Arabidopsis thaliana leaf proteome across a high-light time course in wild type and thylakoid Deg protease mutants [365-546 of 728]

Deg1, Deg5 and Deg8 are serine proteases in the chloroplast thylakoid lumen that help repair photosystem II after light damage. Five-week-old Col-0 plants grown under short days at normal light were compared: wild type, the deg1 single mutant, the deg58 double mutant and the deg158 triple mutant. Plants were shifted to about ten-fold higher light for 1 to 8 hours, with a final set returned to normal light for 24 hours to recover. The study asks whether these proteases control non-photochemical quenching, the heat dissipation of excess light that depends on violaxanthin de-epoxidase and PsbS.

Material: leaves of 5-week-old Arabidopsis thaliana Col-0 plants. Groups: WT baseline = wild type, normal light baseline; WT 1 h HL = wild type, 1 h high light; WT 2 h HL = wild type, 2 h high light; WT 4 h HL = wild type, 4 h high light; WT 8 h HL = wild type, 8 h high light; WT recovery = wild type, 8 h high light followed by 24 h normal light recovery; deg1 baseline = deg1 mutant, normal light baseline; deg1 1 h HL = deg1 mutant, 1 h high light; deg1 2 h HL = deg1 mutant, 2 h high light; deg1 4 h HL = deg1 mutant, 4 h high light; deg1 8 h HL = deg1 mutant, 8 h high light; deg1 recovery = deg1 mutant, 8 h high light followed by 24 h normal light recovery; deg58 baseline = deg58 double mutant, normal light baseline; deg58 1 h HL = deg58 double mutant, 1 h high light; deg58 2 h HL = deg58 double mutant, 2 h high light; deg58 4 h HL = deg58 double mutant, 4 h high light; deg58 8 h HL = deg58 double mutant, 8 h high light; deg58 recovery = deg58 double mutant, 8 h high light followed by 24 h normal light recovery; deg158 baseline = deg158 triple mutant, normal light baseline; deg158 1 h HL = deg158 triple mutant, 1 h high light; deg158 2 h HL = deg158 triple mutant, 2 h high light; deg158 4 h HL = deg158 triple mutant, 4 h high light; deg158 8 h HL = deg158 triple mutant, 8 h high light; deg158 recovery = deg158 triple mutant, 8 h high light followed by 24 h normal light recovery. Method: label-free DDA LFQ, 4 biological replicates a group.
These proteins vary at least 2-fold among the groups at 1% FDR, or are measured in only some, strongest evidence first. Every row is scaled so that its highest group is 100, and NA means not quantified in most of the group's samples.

gene name	description	WT baseline	WT 1 h HL	WT 2 h HL	WT 4 h HL	WT 8 h HL	WT recovery	deg1 baseline	deg1 1 h HL	deg1 2 h HL	deg1 4 h HL	deg1 8 h HL	deg1 recovery	deg58 baseline	deg58 1 h HL	deg58 2 h HL	deg58 4 h HL	deg58 8 h HL	deg58 recovery	deg158 baseline	deg158 1 h HL	deg158 2 h HL	deg158 4 h HL	deg158 8 h HL	deg158 recovery
At2g29340	Tropinone reductase homolog At2g29340	41	79	47	62	79	89	41	63	68	79	69	100	64	82	55	71	66	96	60	68	52	83	73	96
KIN2	Stress-induced protein KIN2	76	73	53	42	36	50	49	39	34	39	30	36	100	57	53	51	59	57	33	33	32	36	25	23
GUN4	Tetrapyrrole-binding protein, chloroplastic	86	82	79	89	51	48	63	89	91	98	66	67	87	64	83	90	50	47	68	94	69	100	64	73
EIF4B3	Eukaryotic translation initiation factor 4B3	78	69	80	44	49	34	57	68	70	67	72	30	79	56	100	79	67	30	53	54	73	52	64	46
NIT3	Nitrilase 3	72	51	63	100	55	70	53	56	60	57	81	60	57	85	56	59	95	74	49	56	42	59	60	56
AT5G62350		45	66	48	66	85	74	55	46	57	77	78	100	40	68	44	80	85	72	55	71	60	95	73	80
PDS5A	Sister chromatid cohesion protein PDS5 homolog A	38	78	70	76	74	64	79	94	71	77	88	89	73	83	81	69	78	78	85	79	85	96	100	96
At2g44870	Expressed protein	36	65	61	61	79	70	51	54	57	86	62	90	56	98	60	67	89	100	70	48	42	63	63	64
At4g31360	Uncharacterized protein AT4g31360	NA	51	26	44	43	82	NA	NA	46	36	22	70	NA	57	52	41	68	100	NA	61	NA	65	NA	70
PSY1	Phytoene synthase 1, chloroplastic	50	73	44	70	59	NA	50	66	50	67	45	50	57	74	70	74	38	31	62	100	51	75	41	55
COX2	Cytochrome c oxidase subunit 2	46	100	69	67	63	67	56	65	38	49	65	79	71	76	68	74	75	93	56	56	38	51	59	64
GRXC2	Glutaredoxin-C2	86	74	78	78	82	88	67	60	67	60	68	66	97	84	72	87	83	100	64	48	62	61	59	54
CCD4	Probable carotenoid cleavage dioxygenase 4, chloroplastic	60	58	61	47	43	100	57	69	59	45	53	73	62	53	47	58	44	84	45	50	61	50	44	72
IQD31	Protein IQ-DOMAIN 31	100	60	62	52	61	33	54	81	48	22	43	30	36	32	57	65	43	NA	92	31	76	44	25	NA
ML3	MD-2-related lipid-recognition protein 3	48	48	56	45	53	62	74	89	96	69	76	100	58	59	62	48	71	68	66	64	54	66	77	86
AT5G37780		100	41	70	80	60	51	59	50	53	70	49	41	99	53	58	64	54	37	59	63	61	73	43	42
RPL7B	Large ribosomal subunit protein uL30y	49	93	52	81	84	61	59	87	68	82	68	92	57	92	73	64	62	63	63	100	73	88	84	91
CWINV1	Beta-fructofuranosidase, insoluble isoenzyme CWINV1	30	44	43	66	44	69	52	62	54	60	39	55	53	45	52	48	51	71	77	94	74	66	63	100
PES1	Phytyl ester synthase 1, chloroplastic	NA	47	54	50	54	57	49	35	55	53	70	91	35	48	32	45	47	42	52	70	58	62	73	100
PDCB1	PLASMODESMATA CALLOSE-BINDING PROTEIN 1	NA	100	57	21	39	31	NA	NA	NA	44	NA	NA	59	63	59	31	56	37	NA	NA	NA	NA	NA	NA
At5g46580	Pentatricopeptide repeat-containing protein At5g46580, chloroplastic	37	76	66	50	76	67	55	77	61	75	89	100	71	78	76	76	95	82	46	73	48	81	99	95
At1g10590	At1g10590/F20B24_1	75	69	54	49	39	43	32	58	67	30	50	32	79	100	22	43	24	44	58	61	89	35	51	33
At1g26550	Peptidyl-prolyl cis-trans isomerase	58	100	59	47	56	47	55	91	64	59	54	49	56	86	82	55	52	32	62	90	71	56	55	50
COR15B	Protein COLD-REGULATED 15B, chloroplastic	68	100	32	57	52	31	57	44	38	61	36	39	37	78	49	43	33	30	59	58	48	75	30	51
LKR/SDH	Alpha-aminoadipic semialdehyde synthase	52	85	66	82	78	60	85	100	75	88	74	62	71	70	82	72	65	48	30	94	67	91	65	88
ALEU	Thiol protease aleurain	53	70	63	53	43	100	44	42	42	46	21	44	46	59	55	53	49	70	38	47	NA	40	45	41
UGT74C1	UDP-glycosyltransferase 74C1	55	58	69	100	92	77	40	73	70	75	68	64	64	74	77	74	78	69	43	56	49	63	61	70
VIPP1	Membrane-associated protein VIPP1, chloroplastic	73	83	45	66	53	43	49	66	46	67	45	44	50	53	48	48	34	33	50	93	67	100	52	68
At1g66100	Probable thionin-2.4	38	100	38	27	39	41	40	32	50	33	34	59	68	53	80	41	61	42	34	29	28	30	19	35
FAP3	Fatty-acid-binding protein 3, chloroplastic	92	66	83	62	70	76	100	87	93	62	85	89	91	45	73	67	73	70	86	78	82	59	92	82
RH38	DEAD-box ATP-dependent RNA helicase 38	58	100	52	68	63	62	52	62	47	65	50	56	68	95	67	67	53	76	49	57	41	59	43	48
EXPB3	Expansin-B3	42	49	59	100	58	50	33	46	80	85	86	61	41	73	53	71	54	NA	40	49	60	72	67	50
AT3G63160		43	70	41	100	56	54	48	48	35	62	26	42	53	66	45	58	45	74	57	49	39	45	32	34
rpl20	Large ribosomal subunit protein bL20c	40	96	49	100	86	60	65	75	60	78	56	93	57	76	69	84	47	77	54	69	38	74	62	88
SAM2	S-adenosylmethionine synthase 2	100	62	87	44	46	55	74	53	82	64	48	45	73	71	91	57	50	47	84	65	87	50	69	48
FRO1	NADH dehydrogenase [ubiquinone] iron-sulfur protein 4, mitochondrial	57	81	70	84	59	100	43	55	53	68	61	68	75	62	53	99	97	100	48	43	47	52	60	50
CRWN1	Protein CROWDED NUCLEI 1	72	66	65	56	69	59	73	72	80	65	65	61	78	53	87	50	54	36	100	62	99	69	88	73
ndhS	NAD(P)H-quinone oxidoreductase subunit S, chloroplastic	74	83	66	100	66	55	50	57	44	62	40	50	65	63	59	71	52	44	38	57	49	69	43	49
At4g01037	Protein WHAT'S THIS FACTOR 1 homolog, chloroplastic	28	37	31	36	31	39	59	57	60	50	78	77	50	49	37	42	70	34	55	46	56	59	100	65
AT5G42070		100	70	76	43	41	59	72	54	72	61	54	72	82	57	70	51	51	55	82	46	92	51	51	59
AT2G26740		59	69	68	78	69	100	66	79	72	69	67	67	47	36	56	70	54	88	56	75	66	77	56	77
At2g25830	Probable transcriptional regulatory protein At2g25830	42	99	66	86	94	64	73	77	70	81	70	84	71	95	74	86	75	100	61	79	73	82	67	75
ABC1K1	Protein ACTIVITY OF BC1 COMPLEX KINASE 1, chloroplastic	64	77	56	65	69	93	60	73	53	82	92	100	49	64	62	72	60	97	66	71	55	82	80	92
At4g18030	Probable methyltransferase PMT14	66	81	82	75	65	52	55	62	54	55	70	55	70	54	100	64	69	44	44	51	63	54	72	48
ATAB2	Protein TAB2 homolog, chloroplastic	72	50	72	79	78	72	57	73	83	85	74	77	59	43	59	84	70	73	65	92	68	100	64	97
At1g28670/At1g28650/At1g28640	GDSL esterase/lipase At1g28670	NA	52	49	39	55	57	NA	56	60	43	100	76	65	64	63	54	69	70	NA	77	61	67	NA	59
ATP4	ATP synthase protein MI25	63	51	51	93	65	57	54	75	58	99	45	58	60	63	50	84	51	57	88	100	63	90	73	77
ECT2	YTH domain-containing protein ECT2	47	43	58	42	55	47	52	46	61	69	100	55	46	54	64	71	82	58	59	44	62	59	71	37
UGT78D2	Flavonol 3-O-glucosyltransferase	63	61	70	63	78	100	62	73	71	64	86	87	47	69	67	66	79	81	59	65	87	69	80	91
At5g51010	Rubredoxin-like superfamily protein	58	100	61	75	62	49	62	65	48	69	42	49	59	77	55	53	47	33	63	99	62	82	56	73
RPS24B	Small ribosomal subunit protein eS24y	42	83	54	52	50	49	47	55	56	52	47	55	59	100	74	44	51	53	53	57	62	50	48	48
SMD3B/SMD3A/At1g20600	Small nuclear ribonucleoprotein SmD3b	28	69	44	62	77	64	38	41	41	54	49	67	47	84	46	80	100	75	38	53	55	57	67	53
At5g38980	At5g38980	NA	100	36	44	27	33	46	49	NA	26	NA	23	56	60	58	36	38	23	30	34	27	30	NA	NA
RBL15	Rhomboid-like protein 15	NA	71	NA	NA	80	NA	NA	43	NA	NA	NA	44	NA	100	63	NA	NA	NA	NA	NA	NA	NA	NA	29
APT1	Adenine phosphoribosyltransferase 1, chloroplastic	100	44	53	40	44	58	49	49	52	37	49	41	51	42	44	42	40	51	62	41	50	33	45	54
AT3G59870		86	73	100	69	58	50	71	79	74	71	53	53	79	73	68	82	40	50	89	96	70	88	60	60
AT1G45201		73	59	65	79	80	87	61	97	85	74	76	100	44	77	63	70	85	93	55	56	54	63	68	91
At5g11500	NFACT RNA-binding domain-containing protein	NA	NA	73	NA	NA	63	56	22	64	NA	79	NA	100	NA	53	NA	70	NA	NA	NA	54	NA	51	NA
SCPL12	Serine carboxypeptidase-like 12	54	34	55	100	72	40	53	41	52	61	46	40	62	54	32	56	44	43	49	50	38	56	39	47
XTH6	Probable xyloglucan endotransglucosylase/hydrolase protein 6	NA	59	59	100	72	78	33	48	67	61	49	60	55	77	54	77	74	57	45	54	NA	56	46	41
RPL28C	Large ribosomal subunit protein eL28y	48	86	63	80	88	51	64	79	82	91	67	53	68	100	87	80	71	50	53	76	64	83	66	58
RPS25B	Small ribosomal subunit protein eS25y	92	85	73	52	43	33	76	73	58	67	49	44	67	100	78	56	50	30	66	89	59	66	64	49
AT3G18035		100	71	77	55	70	47	78	71	72	71	53	43	74	88	82	58	57	NA	79	65	75	69	71	46
DJA6	Chaperone protein dnaJ A6, chloroplastic	83	75	77	45	61	83	90	75	89	63	92	100	74	60	71	66	82	91	78	74	94	69	100	92
HST	Shikimate O-hydroxycinnamoyltransferase	31	62	70	61	55	68	68	87	100	90	70	71	74	77	77	70	61	55	67	98	79	91	68	72
TET3	Tetraspanin-3	NA	81	NA	67	57	37	89	70	62	66	61	53	70	97	86	54	76	49	100	76	NA	58	53	66
GGH2	Gamma-glutamyl hydrolase 2	63	80	53	75	87	91	52	53	54	59	54	71	52	100	60	75	74	86	60	51	45	53	61	61
VSR1	Vacuolar-sorting receptor 1	28	53	46	66	100	94	44	46	55	71	65	61	50	66	52	74	78	85	43	41	49	60	41	66
PIN4	Auxin efflux carrier component 4	NA	41	NA	NA	38	NA	35	41	41	32	36	NA	37	50	34	30	37	NA	62	29	100	25	30	33
CHI1	Chalcone--flavanone isomerase 1	56	60	70	70	89	100	65	69	65	66	76	89	53	61	71	57	80	95	49	59	57	61	78	96
SYP122	Syntaxin-122	46	NA	NA	NA	28	100	32	60	NA	39	NA	59	NA	48	29	NA	NA	96	77	84	94	NA	NA	78
HAG2	Histone acetyltransferase type B catalytic subunit	42	34	45	40	43	36	46	44	49	48	49	42	45	48	47	40	44	40	49	52	100	53	40	56
PDX2	Probable pyridoxal 5'-phosphate synthase subunit PDX2	62	33	43	54	77	50	50	46	60	62	91	100	52	43	41	49	66	60	41	39	62	70	76	80
At1g29470	Probable methyltransferase PMT24	100	75	82	68	79	64	57	70	68	70	74	52	70	63	90	73	86	48	47	46	66	60	70	50
ECH	Golgi apparatus membrane protein-like protein ECHIDNA	100	47	35	43	44	NA	69	94	43	73	72	63	63	35	49	53	57	44	48	40	56	70	88	56
RPS11A/RPS11B	Small ribosomal subunit protein uS17z	41	67	45	58	58	50	54	56	54	63	52	81	61	100	46	60	63	76	60	53	45	64	52	57
RPN9A	26S proteasome non-ATPase regulatory subunit 13 homolog A	54	47	59	95	76	52	60	70	55	100	51	59	47	59	45	71	46	52	51	94	56	93	51	73
At4g33740	Myb-like protein X	NA	57	53	76	97	54	NA	43	NA	100	75	37	76	64	54	59	95	47	NA	29	NA	74	37	33
At1g31410	Uncharacterized protein At1g31410	NA	91	68	NA	NA	100	58	69	46	32	91	73	56	33	61	28	37	89	35	38	46	44	54	76
TOM20-2	Mitochondrial import receptor subunit TOM20-2	NA	72	42	49	66	56	31	46	40	41	46	49	61	100	92	54	75	70	28	41	NA	54	32	51
PPDK	Pyruvate, phosphate dikinase 1, chloroplastic	63	70	66	70	72	100	51	56	49	51	46	48	48	57	52	66	55	89	53	51	56	50	50	57
ndhD	NAD(P)H-quinone oxidoreductase chain 4, chloroplastic	56	91	71	62	77	75	55	69	49	40	59	81	55	100	67	64	61	98	47	54	34	49	44	74
rps14	Small ribosomal subunit protein uS14c	37	79	58	81	73	87	45	63	52	49	89	92	49	100	57	67	79	68	33	68	30	59	57	77
FDC1	Ferredoxin C 1, chloroplastic	71	65	77	51	57	66	60	47	52	58	56	49	100	60	65	70	72	47	49	40	49	49	50	44
HSP70-14	Heat shock 70 kDa protein 14	81	90	76	61	69	64	68	75	81	76	66	51	70	88	100	78	76	56	73	65	81	68	58	48
NUDT19	Nudix hydrolase 19, chloroplastic	NA	55	35	68	71	48	59	57	NA	64	53	64	100	73	65	60	61	60	41	56	NA	72	47	46
ELI5	Phenylacetaldehyde synthase	72	38	56	66	100	58	NA	35	31	72	52	41	NA	40	70	86	83	53	NA	43	NA	43	48	41
CSP4	Cold shock domain-containing protein 4	NA	65	51	56	60	78	72	63	64	60	71	68	61	36	55	32	84	39	58	89	100	68	81	57
RD22	BURP domain protein RD22	43	94	52	79	100	66	37	49	45	77	48	39	49	74	66	58	87	57	40	37	48	53	39	41
SKD1	Protein SUPPRESSOR OF K(+) TRANSPORT GROWTH DEFECT 1	55	100	80	93	79	94	59	67	53	64	69	75	68	87	83	63	60	92	47	64	48	68	69	64
CRR41	Protein CHLORORESPIRATORY REDUCTION 41, chloroplastic	57	83	55	98	64	61	41	60	50	89	57	70	64	84	63	83	58	67	47	62	38	100	40	65
SQE3	Squalene epoxidase 3	39	60	79	93	73	NA	56	83	73	88	100	60	45	65	84	81	78	44	48	74	84	87	88	52
CTPA1	Carboxyl-terminal-processing peptidase 1, chloroplastic	NA	42	38	33	44	48	61	58	57	75	69	100	38	58	35	43	58	45	100	58	75	62	62	64
RPL13	Large ribosomal subunit protein uL13c	50	100	45	77	65	65	37	60	50	66	46	60	50	61	47	55	58	72	43	70	46	64	56	53
At4g12310	CYP706A5	52	52	69	76	76	47	74	72	81	100	93	81	49	52	52	78	59	65	90	73	69	89	99	87
BGLU26	Beta-glucosidase 26, peroxisomal	68	54	58	53	57	62	57	62	62	53	64	49	54	38	59	56	49	60	92	57	100	57	59	56
MAP65-1	65-kDa microtubule-associated protein 1	48	89	70	72	66	51	47	88	65	78	74	63	77	100	73	80	64	57	40	92	66	83	67	58
TAT	Tyrosine aminotransferase	67	55	56	60	54	69	52	52	61	54	43	46	64	100	58	61	71	82	55	51	61	49	51	47
AT3G59820		59	50	39	45	80	61	56	49	48	38	91	69	53	81	56	38	77	100	47	30	59	40	61	64
At2g48020	Sugar transporter ERD6-like 7	NA	42	NA	NA	44	NA	51	100	NA	52	NA	67	43	58	55	49	46	38	79	41	56	43	66	26
SPS4	Sucrose-phosphate synthase 4	40	41	48	32	40	61	69	71	66	49	57	65	26	39	56	52	51	68	64	67	79	63	100	68
At4g34950	Uncharacterized protein	41	38	46	56	69	100	56	56	62	60	78	74	45	56	70	79	85	95	61	76	55	62	86	80
GRF10	14-3-3-like protein GF14 epsilon	44	73	42	89	59	42	47	51	46	89	42	52	50	62	50	62	39	49	45	88	60	100	40	65
At1g73180	Eukaryotic translation initiation factor 2A	38	100	59	47	65	71	56	53	48	43	49	69	39	66	84	49	68	77	60	48	46	49	50	54
PSRP6	Large ribosomal subunit protein cL38	100	81	NA	41	18	46	NA	61	NA	59	51	54	31	69	45	26	32	31	NA	58	19	NA	39	NA
GC5	Golgin candidate 5	31	79	100	NA	NA	NA	30	NA	36	NA	NA	49	46	55	71	63	49	40	NA	NA	30	NA	37	NA
UGT92A1	UDP-glycosyltransferase 92A1	NA	43	48	90	76	88	NA	36	52	82	55	45	30	68	36	53	80	100	46	40	NA	64	42	50
ERD7	Protein EARLY-RESPONSIVE TO DEHYDRATION 7, chloroplastic	100	87	73	76	78	74	64	56	48	60	62	58	74	80	69	83	88	77	55	61	62	67	64	59
RPL35	Large ribosomal subunit protein bL35c	73	69	67	43	40	61	72	58	72	69	70	100	80	51	66	51	67	58	81	61	79	65	71	58
At1g02990	CWZF3/5/7 THD domain-containing protein	83	53	58	43	51	68	77	65	65	56	45	57	53	39	77	56	59	49	90	59	100	45	77	44
SYD	Chromatin structure-remodeling complex protein SYD	NA	85	74	37	86	83	28	89	89	64	82	95	64	93	98	83	97	100	NA	38	39	65	53	68
At1g04040	At1g04040/F21M11_2	49	80	70	100	89	66	47	81	48	76	48	51	57	69	64	94	51	49	39	81	41	79	48	54
DHDPS2	4-hydroxy-tetrahydrodipicolinate synthase 2, chloroplastic	100	71	83	NA	47	61	87	74	77	44	80	51	75	46	78	43	51	NA	76	73	91	51	90	76
At2g41040	Uncharacterized methyltransferase At2g41040, chloroplastic	49	65	71	70	69	84	80	87	76	69	93	100	65	56	68	65	71	85	83	82	82	90	96	96
TOM2AH2	Tetraspanin-18	82	59	76	75	66	46	76	79	76	86	64	72	68	69	65	67	65	57	100	84	93	85	68	68
SUFE1	SufE-like protein 1, chloroplastic/mitochondrial	100	59	83	54	53	67	69	72	67	54	66	55	85	52	67	48	61	59	93	70	83	72	70	60
RBCS-1B	Ribulose bisphosphate carboxylase small subunit 1B, chloroplastic	43	83	57	51	73	79	53	55	48	40	77	96	65	75	52	62	74	100	50	60	45	53	48	74
RANBP1C	Ran-binding protein 1 homolog c	39	70	69	87	64	53	48	45	66	77	62	57	66	90	60	100	66	50	66	72	85	91	47	57
At4g28740	LOW PSII ACCUMULATION-like protein	49	63	52	86	79	78	69	70	66	87	67	94	73	79	68	86	70	99	66	84	55	87	72	100
SCPL24	Serine carboxypeptidase 24	65	58	70	62	73	55	96	81	83	77	89	66	67	48	69	67	65	48	94	100	95	84	85	82
At1g76010	Uncharacterized protein At1g76010	77	55	74	42	51	69	100	70	88	64	86	78	69	61	71	64	77	47	94	80	97	67	81	74
GSTF2/GSTF3	Glutathione S-transferase F2	40	58	49	84	56	71	39	49	40	58	33	41	55	61	40	64	41	86	69	100	62	98	61	56
At4g34920	Phosphatidylinositol-specific phospholipase C X domain-containing protein	38	70	29	76	100	66	47	60	45	66	55	60	42	57	41	60	82	63	36	60	54	82	52	58
GSTU5	Glutathione S-transferase U5	56	63	72	77	93	82	58	77	61	80	76	80	61	73	73	82	80	76	49	95	58	100	78	98
At3g51660	LS1-like protein	46	54	61	41	62	77	58	45	62	53	63	58	48	57	48	63	51	89	100	71	69	63	65	59
GSTF10	Glutathione S-transferase F10	55	62	53	100	79	60	47	62	55	72	51	56	66	61	54	75	55	61	57	82	58	89	54	62
PUP14	Purine permease 14	47	72	62	53	58	63	98	66	93	59	80	76	73	60	55	67	51	56	94	72	90	83	100	87
At2g20050/At2g20040	Protein phosphatase 2C and cyclic nucleotide-binding/kinase domain-containing protein	65	35	26	61	47	51	100	51	38	50	66	48	33	36	42	40	42	33	NA	31	51	58	65	68
RPL14B	Large ribosomal subunit protein eL14y	49	89	72	94	87	72	62	70	74	100	65	72	62	96	76	86	72	81	74	83	65	95	64	71
AT5G16550		NA	68	64	58	64	79	46	57	51	71	53	39	NA	NA	55	100	65	65	46	44	55	50	59	58
AKHSDH2	Bifunctional aspartokinase/homoserine dehydrogenase 2, chloroplastic	58	64	49	70	79	72	60	68	70	87	94	96	82	81	82	74	89	100	49	59	65	79	80	74
PSP	Phosphoserine phosphatase, chloroplastic	NA	73	54	100	77	31	98	65	72	89	59	66	73	63	52	69	80	36	62	93	42	74	59	63
APX6	Putative L-ascorbate peroxidase 6	73	66	62	49	62	62	90	72	84	70	76	100	65	72	60	61	62	75	90	80	76	77	76	90
RPN9B	26S proteasome non-ATPase regulatory subunit 13 homolog B	NA	32	39	53	30	41	36	39	34	57	55	38	77	39	46	44	35	29	27	81	100	63	53	50
SAC7	Phosphoinositide phosphatase SAC7	NA	64	47	61	50	100	39	66	43	57	48	89	55	54	53	61	53	67	46	32	36	57	55	39
RPN7	26S proteasome non-ATPase regulatory subunit 6 homolog	48	85	62	96	83	58	53	79	56	86	68	70	56	76	63	72	59	69	59	100	47	94	59	97
BAG7	BAG family molecular chaperone regulator 7	80	47	69	60	55	49	100	85	74	59	68	71	62	72	68	52	67	42	87	76	82	62	73	68
SOT18	Cytosolic sulfotransferase 18	50	63	57	97	95	82	44	51	66	70	81	59	63	70	70	91	100	64	42	39	37	56	56	57
HO1	Heme oxygenase 1, chloroplastic	31	86	38	63	50	52	47	51	40	69	39	47	45	100	51	49	32	31	39	92	41	66	44	69
PXM16	Insulin-degrading enzyme-like 1, peroxisomal	62	75	79	79	84	87	72	78	75	71	75	76	80	80	77	98	91	100	46	82	75	80	71	93
WLIM1	LIM domain-containing protein WLIM1	70	100	78	77	73	58	76	71	66	77	61	63	91	86	88	92	72	68	69	74	70	67	60	47
TRX5	Thioredoxin H5	42	42	49	71	48	100	31	41	45	47	34	41	58	58	50	55	51	100	39	45	43	72	37	60
NUCL1	Nucleolin 1	72	50	63	49	71	51	68	64	70	79	88	57	61	47	71	73	93	42	76	56	90	76	100	63
SRFR1	Suppressor of RPS4-RLD 1	57	62	48	47	49	NA	74	39	66	57	51	59	81	63	51	42	40	31	87	100	82	55	53	48
RFC3	Protein REGULATOR OF FATTY ACID COMPOSITION 3, chloroplastic	NA	57	78	33	53	54	81	73	82	63	68	62	79	100	79	56	70	45	77	79	54	65	81	69
At5g52320	CYP96A4	66	56	86	75	76	100	38	53	48	51	75	46	49	46	63	72	94	71	NA	44	NA	45	NA	38
ATR2	NADPH--cytochrome P450 reductase 2	40	74	70	85	100	63	46	60	79	86	75	62	NA	62	76	81	95	78	34	53	56	71	71	63
CESA1	Cellulose synthase A catalytic subunit 1 [UDP-forming]	73	78	72	89	79	50	NA	56	58	66	95	58	64	87	70	79	100	46	46	40	49	61	52	53
PIN1	Peptidyl-prolyl cis-trans isomerase Pin1	75	100	97	84	85	93	66	66	76	74	68	60	84	84	99	88	84	58	57	77	66	82	70	39
RPL14A	Large ribosomal subunit protein eL14z	55	58	53	74	57	42	49	58	71	83	51	57	53	46	47	66	42	40	56	80	60	100	54	63
At3g12345	(thale cress) hypothetical protein	44	65	48	100	69	60	46	63	63	81	47	69	44	72	59	67	56	58	47	77	40	77	42	66
SPS2	Solanesyl diphosphate synthase 2, chloroplastic	51	64	74	77	66	57	49	61	57	90	55	59	47	35	54	80	44	64	53	100	56	100	54	88
GAMMACA3	Gamma carbonic anhydrase 3, mitochondrial	100	55	70	53	48	53	60	53	72	56	56	49	67	61	61	56	67	56	70	62	80	50	66	38
ACA1	Alpha carbonic anhydrase 1, chloroplastic	51	69	45	82	71	28	61	85	55	87	64	52	51	33	42	100	58	52	31	46	54	68	46	81
ALY1	THO complex subunit 4A	69	80	89	54	42	76	86	78	79	44	64	46	100	52	83	53	51	49	65	77	88	56	76	60
SR1IP1	BTB/POZ domain-containing protein SR1IP1	54	100	77	55	55	60	89	91	68	60	72	60	77	78	89	59	58	49	62	75	79	58	70	79
RPL18AB	Large ribosomal subunit protein eL20y	54	67	50	100	84	54	49	64	62	89	72	64	65	84	70	76	78	56	54	66	56	88	63	68
At2g27290	At2g27290	47	51	39	66	66	57	47	57	54	90	48	58	43	63	41	65	37	56	65	79	54	100	51	73
RPS25E	Small ribosomal subunit protein eS25w	NA	28	21	100	24	16	NA	30	27	24	33	20	NA	29	14	16	23	33	NA	8	28	28	NA	14
PME44	Probable pectinesterase/pectinesterase inhibitor 44	62	59	56	68	68	30	62	66	63	69	61	65	100	73	60	68	72	66	76	71	80	69	66	38
PME61	Probable pectinesterase/pectinesterase inhibitor 61	46	62	65	78	87	100	37	48	51	57	43	55	44	55	57	100	50	96	40	47	43	49	46	54
VIP3	WD repeat-containing protein VIP3	NA	69	NA	NA	31	63	51	70	NA	NA	73	67	100	46	45	43	57	70	NA	41	NA	62	59	55
AOC2	Allene oxide cyclase 2, chloroplastic	68	45	53	59	66	100	65	68	65	61	66	76	47	53	54	57	71	89	70	56	58	61	76	86
RPP0B/RPP0A	Large ribosomal subunit protein uL10y	100	42	51	42	35	46	62	52	53	46	56	55	58	49	49	52	48	49	83	57	58	44	58	43
CYP71B26	Cytochrome P450 71B26	NA	74	NA	87	100	53	34	69	NA	55	66	74	59	66	NA	73	75	84	NA	NA	NA	54	77	47
KEA2	K(+) efflux antiporter 2, chloroplastic	45	48	54	82	82	89	39	66	63	62	71	85	67	79	65	73	82	100	42	55	78	56	76	65
At1g77710	Ubiquitin-fold modifier 1	33	63	54	57	87	65	42	49	50	63	52	74	53	80	64	84	73	100	33	45	41	60	40	66
At1g65230	Transmembrane protein, putative (DUF2358)	36	57	45	66	48	43	76	75	82	92	35	70	54	68	50	62	48	38	79	100	84	94	58	89
CYP84A1	Cytochrome P450 84A1	39	56	67	72	65	50	50	70	75	86	86	69	63	66	51	65	65	52	59	77	74	100	94	72
At1g09490	NAD-dependent epimerase/dehydratase domain-containing protein	38	71	67	93	100	82	46	60	30	76	69	76	70	62	85	84	69	79	53	83	45	62	72	96
At4g31340	Uncharacterized protein At4g31340	47	63	34	70	89	76	34	32	35	59	69	66	34	100	29	73	98	72	76	36	34	59	39	47
PUP18	Probable purine permease 18	52	46	44	33	NA	47	72	62	62	75	57	42	49	43	48	44	36	NA	100	69	71	58	67	53
STY17/STY46	Serine/threonine-protein kinase STY17	48	99	65	95	100	98	55	82	65	97	69	68	54	94	78	92	86	80	59	77	66	86	79	76
At1g04430	Probable methyltransferase PMT8	80	100	81	79	78	46	48	60	48	68	59	71	87	98	93	77	79	74	44	56	37	75	59	49
AT3G24420		37	66	61	68	47	74	100	73	75	80	72	74	62	63	60	68	56	73	81	82	67	88	66	85
HOP2	Hsp70-Hsp90 organizing protein 2	45	90	72	74	62	95	48	74	62	71	66	42	73	100	79	94	68	56	53	63	65	73	64	67
LESV	Protein LIKE EARLY STARVATION, chloroplastic	100	60	75	44	83	69	39	47	55	50	41	NA	64	44	63	53	57	78	57	38	63	32	35	33
LHCA5	Photosystem I chlorophyll a/b-binding protein 5, chloroplastic	68	41	54	100	83	70	39	43	37	67	48	61	56	60	46	71	54	71	45	51	NA	55	37	45
ABCF5	ABC transporter F family member 5	NA	61	56	58	77	36	87	62	66	60	41	45	64	100	69	64	57	78	54	67	66	66	55	41
AT2G34430		53	72	65	100	61	67	50	52	51	75	47	56	63	62	60	87	57	59	47	62	46	70	47	48
LYSA1	Diaminopimelate decarboxylase 1, chloroplastic	72	55	69	37	53	60	78	59	63	59	62	56	68	33	49	60	56	85	79	58	100	51	82	55
SBT1.6	Subtilisin-like protease SBT1.6	54	71	69	100	63	54	63	58	63	63	51	48	69	86	76	82	64	59	50	50	48	45	45	48